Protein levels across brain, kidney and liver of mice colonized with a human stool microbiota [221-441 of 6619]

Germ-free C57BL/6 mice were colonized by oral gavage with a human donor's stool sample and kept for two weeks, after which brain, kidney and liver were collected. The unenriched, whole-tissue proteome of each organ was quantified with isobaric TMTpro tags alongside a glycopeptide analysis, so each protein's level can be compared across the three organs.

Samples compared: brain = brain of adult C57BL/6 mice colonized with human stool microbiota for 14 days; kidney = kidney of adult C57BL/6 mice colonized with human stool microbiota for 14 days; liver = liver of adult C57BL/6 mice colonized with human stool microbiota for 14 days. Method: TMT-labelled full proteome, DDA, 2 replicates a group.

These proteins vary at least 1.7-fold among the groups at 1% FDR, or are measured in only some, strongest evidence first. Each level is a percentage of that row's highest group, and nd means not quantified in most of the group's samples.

gene,name,brain,kidney,liver
Cth,Cystathionine gamma-lyase,9,27,100
Syt12,Synaptotagmin-12,100,10,16
Pklr,Pyruvate kinase PKLR,9,14,100
Gm4951,Interferon-gamma-inducible GTPase Ifgga2 protein,10,10,100
Mttp,Microsomal triglyceride transfer protein large subunit,8,9,100
Acox3,Peroxisomal acyl-coenzyme A oxidase 3,10,100,17
Nlgn3,Neuroligin-3,100,8,9
Cyp7a1,Cytochrome P450 7A1,11,10,100
Ppp3ca,Protein phosphatase 3 catalytic subunit alpha,100,10,10
Ugt2b34,UDP-glucuronosyltransferase,8,10,100
Dab2,Disabled homolog 2,10,100,15
Snap25,Synaptosomal-associated protein 25,100,11,12
Bcas1,Breast carcinoma-amplified sequence 1 homolog,100,10,12
Map6,Microtubule-associated protein 6,100,11,14
Aldh1a1,Aldehyde dehydrogenase 1A1,9,10,100
Nlgn1,Neuroligin-1,100,10,17
Slc51b,Organic solute transporter subunit beta,11,100,16
Cd63,CD63 antigen,27,100,11
Crb3,Protein crumbs homolog 3,11,100,33
Pbld1,Phenazine biosynthesis-like domain-containing protein 1,10,50,100
Cyp2d26,Cytochrome P450 2D26,10,10,100
Adh4,All-trans-retinol dehydrogenase [NAD(+)] ADH4,11,9,100
Asl,Argininosuccinate lyase,9,22,100
Snap91,Clathrin coat assembly protein AP180,100,9,13
Hpd,4-hydroxyphenylpyruvate dioxygenase,8,9,100
Ugt2b35,UDP-glucuronosyltransferase,10,12,100
Fmo5,Flavin-containing monooxygenase 5,9,15,100
Cyp2d9,Cytochrome P450 2D9,9,12,100
Slc34a1,Sodium-dependent phosphate transport protein 2A,11,100,16
Syn2,Synapsin-2,100,10,15
Dpysl2,Dihydropyrimidinase-related protein 2,100,10,10
Cyp8b1,7-alpha-hydroxycholest-4-en-3-one 12-alpha-hydroxylase,9,9,100
Khk,Ketohexokinase,9,100,94
Ca3,Carbonic anhydrase 3,7,8,100
Ncam2,Neural cell adhesion molecule 2,100,10,13
Smim18,Small integral membrane protein 18,100,11,11
Sec14l4,SEC14-like protein 4,10,10,100
Brpf3,Bromodomain and PHD finger-containing protein 3,13,8,100
Kmo,Kynurenine 3-monooxygenase,10,39,100
Slc23a1,Solute carrier family 23 member 1,11,100,17
Pcp4l1,Purkinje cell protein 4-like protein 1,100,11,9
Ncam1,Neural cell adhesion molecule 1,100,9,11
Lipa,Lysosomal acid lipase/cholesteryl ester hydrolase,11,48,100
Gng13,Guanine nucleotide-binding protein G(I)/G(S)/G(O) subunit gamma-13,100,11,11
Adh1,Alcohol dehydrogenase 1,6,23,100
Map1lc3b,Microtubule-associated protein 1 light chain 3 beta,100,9,10
Slc22a28,"Predicted gene, EG434674",11,100,59
Rab15,Ras-related protein Rab-15,100,10,11
Tmt1b,Thiol S-methyltransferase TMT1B,10,31,100
Gls2,"Glutaminase liver isoform, mitochondrial",14,10,100
Negr1,Neuronal growth regulator 1,100,10,11
Pon1,Serum paraoxonase/arylesterase 1,9,11,100
Bbox1,Gamma-butyrobetaine dioxygenase,14,10,100
Tspan8,Tetraspanin-8,11,100,20
Agpat2,1-acyl-sn-glycerol-3-phosphate acyltransferase beta,8,25,100
Rhbdl1,Rhomboid-related protein 1,100,14,11
Kcnab2,Voltage-gated potassium channel subunit beta-2,100,11,10
Glod5,Glyoxalase domain-containing protein 5,11,100,18
Map2,Microtubule-associated protein 2,100,9,11
Scarb1,Scavenger receptor class B member 1,15,11,100
Pdxp,Chronophin,100,9,11
Dync1i1,Cytoplasmic dynein 1 intermediate chain 1,100,10,14
Uroc1,Urocanate hydratase,10,12,100
Hpcal4,Hippocalcin-like protein 4,100,8,11
Pah,Phenylalanine-4-hydroxylase,9,40,100
Atp6v1g2,V-type proton ATPase subunit G 2,100,8,9
Ces2e,Pyrethroid hydrolase Ces2e,9,13,100
Slc5a9,Sodium/glucose cotransporter 4,11,100,14
Ndrg4,Protein NDRG4,100,11,12
Ugt2b38,"UDP glucuronosyltransferase 2 family, polypeptide B38",10,16,100
Gstz1,Maleylacetoacetate isomerase,11,31,100
Pter,N-acetyltaurine hydrolase,11,100,38
Hao1,2-Hydroxyacid oxidase 1,11,11,100
Glyat,Glycine N-acyltransferase,11,100,68
Hoxd8,Homeobox protein Hox-D8,11,100,17
Ptprz1,Receptor-type tyrosine-protein phosphatase zeta,100,10,10
Elavl3,ELAV-like protein 3,100,11,14
Atp2b2,Plasma membrane calcium-transporting ATPase 2,100,11,10
Slc13a5,Na(+)/citrate cotransporter,100,10,17
Acaa1b,"3-ketoacyl-CoA thiolase B, peroxisomal",9,35,100
Dnm1,Dynamin-1,100,10,11
Ca5a,"Carbonic anhydrase 5A, mitochondrial",11,15,100
Eci3,"Enoyl-CoA delta isomerase 3, peroxisomal",13,100,11
Clic5,Chloride intracellular channel protein 5,11,100,13
Slc38a4,Sodium-coupled neutral amino acid transporter 4,12,9,100
Slc12a1,Solute carrier family 12 member 1,12,100,12
Tceal3,Transcription elongation factor A protein-like 3,100,8,8
Dao,D-amino-acid oxidase,12,100,12
Gstp1,Glutathione S-transferase P 1,10,9,100
Nfasc,Neurofascin,100,11,15
Comt,Catechol O-methyltransferase,11,20,100
Ces1f,Carboxylesterase 1F,11,100,85
Amdhd1,Probable imidazolonepropionase,10,10,100
Cyp1a2,Cytochrome P450 1A2,10,10,100
Prelid3a,PRELI domain containing protein 3A,100,11,10
Gabrb2,Gamma-aminobutyric acid receptor subunit beta-2,100,10,10
Shmt1,"Serine hydroxymethyltransferase, cytosolic",10,22,100
Sez6,Seizure protein 6,100,11,12
Anks4b,Ankyrin repeat and SAM domain-containing protein 4B,12,100,20
Slc13a3,Na(+)/dicarboxylate cotransporter 3,14,100,12
Nccrp1,F-box only protein 50,12,100,13
Apom,Apolipoprotein M,12,53,100
Abcb11,Bile salt export pump,12,11,100
Ugt1a6b,UDP-glucuronosyltransferase,12,13,100
Mup10,Major urinary protein 10,9,15,100
Abhd14b,Putative protein-lysine deacylase ABHD14B,12,100,98
Ttc36,Tetratricopeptide repeat protein 36,10,19,100
Slc5a8,Sodium-coupled monocarboxylate transporter 1,12,100,28
Aqp9,Aquaporin-9,13,10,100
Sord,Sorbitol dehydrogenase,10,52,100
Tkfc,Triokinase/FMN cyclase,11,60,100
Igsf8,Immunoglobulin superfamily member 8,100,12,11
Chdh,"Choline dehydrogenase, mitochondrial",12,100,62
Gng2,Guanine nucleotide-binding protein G(I)/G(S)/G(O) subunit gamma-2,100,12,12
Treh,Trehalase,12,100,16
Prkcg,Protein kinase C gamma type,100,11,13
Lad1,Ladinin-1,12,100,26
Gpx1,Glutathione peroxidase 1,11,46,100
Acox1,Peroxisomal acyl-coenzyme A oxidase 1,11,100,82
Olfm1,Noelin,100,9,11
Qprt,Nicotinate-nucleotide pyrophosphorylase [carboxylating],11,26,100
Ttc9b,Tetratricopeptide repeat protein 9B,100,10,15
Tuba1a,Tubulin alpha-1A chain,100,17,12
Acsl1,Long-chain-fatty-acid--CoA ligase 1,11,21,100
Plvap,Plasmalemma vesicle-associated protein,12,100,24
Pigr,Polymeric immunoglobulin receptor,11,19,100
Gfap,Glial fibrillary acidic protein,100,10,11
Akr1c13,Aldo-keto reductase family 1 member C13,11,12,100
Ces1d,Carboxylesterase 1D,10,43,100
Pfn2,Profilin-2,100,15,8
Cyp2c54,Cytochrome P450 2C54,13,11,100
Kcnj9,G protein-activated inward rectifier potassium channel 3,100,12,8
Slc22a12,Solute carrier family 22 member 12,12,100,18
Samd12,Sterile alpha motif domain-containing protein 12,100,7,11
Marcks,Myristoylated alanine-rich C-kinase substrate,100,15,11
Cyp2c23,Cytochrome P450 2C44,13,11,100
Slc24a4,Sodium/potassium/calcium exchanger 4,100,11,13
Krt7,"Keratin, type II cytoskeletal 7",12,100,24
Gad1,Glutamate decarboxylase 1,100,12,13
Obscn,Obscurin,100,13,11
Gcnt1,"Beta-1,3-galactosyl-O-glycosyl-glycoprotein beta-1,6-N-acetylglucosaminyltransferase",12,100,17
Ces1e,Carboxylesterase 1E,9,34,100
Napb,Beta-soluble NSF attachment protein,100,9,11
Prkce,Protein kinase C epsilon type,100,12,13
Celf3,CUGBP Elav-like family member 3,100,12,13
Aldh2,"Aldehyde dehydrogenase, mitochondrial",11,34,100
Akr1c20,Akr1c20 protein,16,11,100
Slc2a5,"Solute carrier family 2, facilitated glucose transporter member 5",21,100,12
Asb9,Ankyrin repeat and SOCS box protein 9,12,100,16
Septin5,Septin-5,100,10,12
Gnb1,Guanine nucleotide-binding protein G(I)/G(S)/G(T) subunit beta-1,100,19,12
Cadps,Calcium-dependent secretion activator 1,100,11,13
Oxr1,Oxidation resistance protein 1,100,12,18
Rbfox3,RNA binding protein fox-1 homolog 3,100,11,13
Scamp5,Secretory carrier-associated membrane protein 5,100,12,20
Dnajc5,DnaJ homolog subfamily C member 5,100,14,10
P0C913,Overexpressed in colon carcinoma 1 protein homolog,100,12,10
Celf4,CUGBP Elav-like family member 4,100,12,15
Chrm2,Muscarinic acetylcholine receptor M2,100,9,11
Nat8f2,N-acetyltransferase family 8 member 2,14,11,100
A1cf,APOBEC1 complementation factor,12,35,100
Prnp,Major prion protein,100,9,8
Tagln3,Transgelin-3,100,12,9
Aldh8a1,2-aminomuconic semialdehyde dehydrogenase,12,66,100
Hgd,"Homogentisate 1,2-dioxygenase",11,47,100
Ttpa,Alpha-tocopherol transfer protein,11,10,100
Nat8f1,N-acetyltransferase 8F1,12,100,97
Slc5a12,Sodium-coupled monocarboxylate transporter 2,12,100,17
Cdh13,Cadherin-13,100,16,11
Svip,Small VCP/p97-interacting protein,100,17,11
Anpep,Aminopeptidase N,12,100,23
Sirt2,NAD-dependent protein deacetylase sirtuin-2,100,12,14
Marchf9,E3 ubiquitin-protein ligase MARCHF9,100,7,9
Cyp2e1,Cytochrome P450 2E1,11,23,100
Muc1,Mucin-1,11,100,19
Ncdn,Neurochondrin,100,12,15
Hk1,Hexokinase-1,100,28,11
Omp,Olfactory marker protein,100,11,18
Asrgl1,Isoaspartyl peptidase/L-asparaginase,100,13,19
Slc26a4,Pendrin,13,100,14
Suclg2,"Succinate--CoA ligase [GDP-forming] subunit beta, mitochondrial",13,100,74
Acss1,"Acetyl-coenzyme A synthetase 2-like, mitochondrial",16,100,13
Adap1,ArfGAP with dual PH domains 1,100,18,12
Hsd3b2,3 beta-hydroxysteroid dehydrogenase/Delta 5-->4-isomerase type 2,13,100,35
Slc22a8,Organic anion transporter 3,13,100,15
Sult1d1,Sulfotransferase 1 family member D1,13,100,52
Slc25a4,ADP/ATP translocase 1,100,38,11
Map1b,Microtubule-associated protein 1B,100,11,12
Ldhb,L-lactate dehydrogenase B chain,78,100,13
Opcml,Opioid-binding protein/cell adhesion molecule-like,100,13,12
Cyp4a12b,Cytochrome P450 4A12B,9,11,100
Kcna2,Potassium voltage-gated channel subfamily A member 2,100,10,14
Xdh,Xanthine dehydrogenase/oxidase,12,21,100
Mogat1,2-acylglycerol O-acyltransferase 1,13,100,16
Pak3,Serine/threonine-protein kinase PAK 3,100,12,15
Slc30a3,Probable proton-coupled zinc antiporter SLC30A3,100,11,12
Cat,Catalase,12,89,100
Tppp3,Tubulin polymerization-promoting protein family member 3,100,11,10
Cers1,Ceramide synthase 1,100,12,15
Nlgn2,Neuroligin-2,100,12,14
Sh3gl2,Endophilin-A1,100,11,12
Slc4a9,Anion exchange protein 4,13,100,19
Abcg2,Broad substrate specificity ATP-binding cassette transporter ABCG2,13,100,21
Hadh,"Hydroxyacyl-coenzyme A dehydrogenase, mitochondrial",13,100,61
Ass1,Argininosuccinate synthase,9,38,100
Ahcy,Adenosylhomocysteinase,10,19,100
Gng3,Guanine nucleotide-binding protein G(I)/G(S)/G(O) subunit gamma-3,100,11,12
Fam169a,Soluble lamin-associated protein of 75 kDa,100,13,13
Cntn1,Contactin-1,100,12,13
Gm2a,Ganglioside GM2 activator,13,100,21
Gnb5,Guanine nucleotide-binding protein subunit beta-5,100,12,11
Ndrg2,Protein NDRG2,76,13,100
Gnao1,Guanine nucleotide-binding protein G(o) subunit alpha,100,12,14
Cyp3a25,Cytochrome P450 3A25,13,11,100
Xylb,Xylulose kinase,13,100,49
Agap2,"Arf-GAP with GTPase, ANK repeat and PH domain-containing protein 2",100,12,13
Pxmp4,Peroxisomal membrane protein 4,13,100,53
Acaa2,"3-ketoacyl-CoA thiolase, mitochondrial",10,20,100
Fdx1,"Adrenodoxin, mitochondrial",12,32,100
Lysmd2,LysM and putative peptidoglycan-binding domain-containing protein 2,100,12,12
Ugt1a9,UDP-glucuronosyltransferase 1A9,11,20,100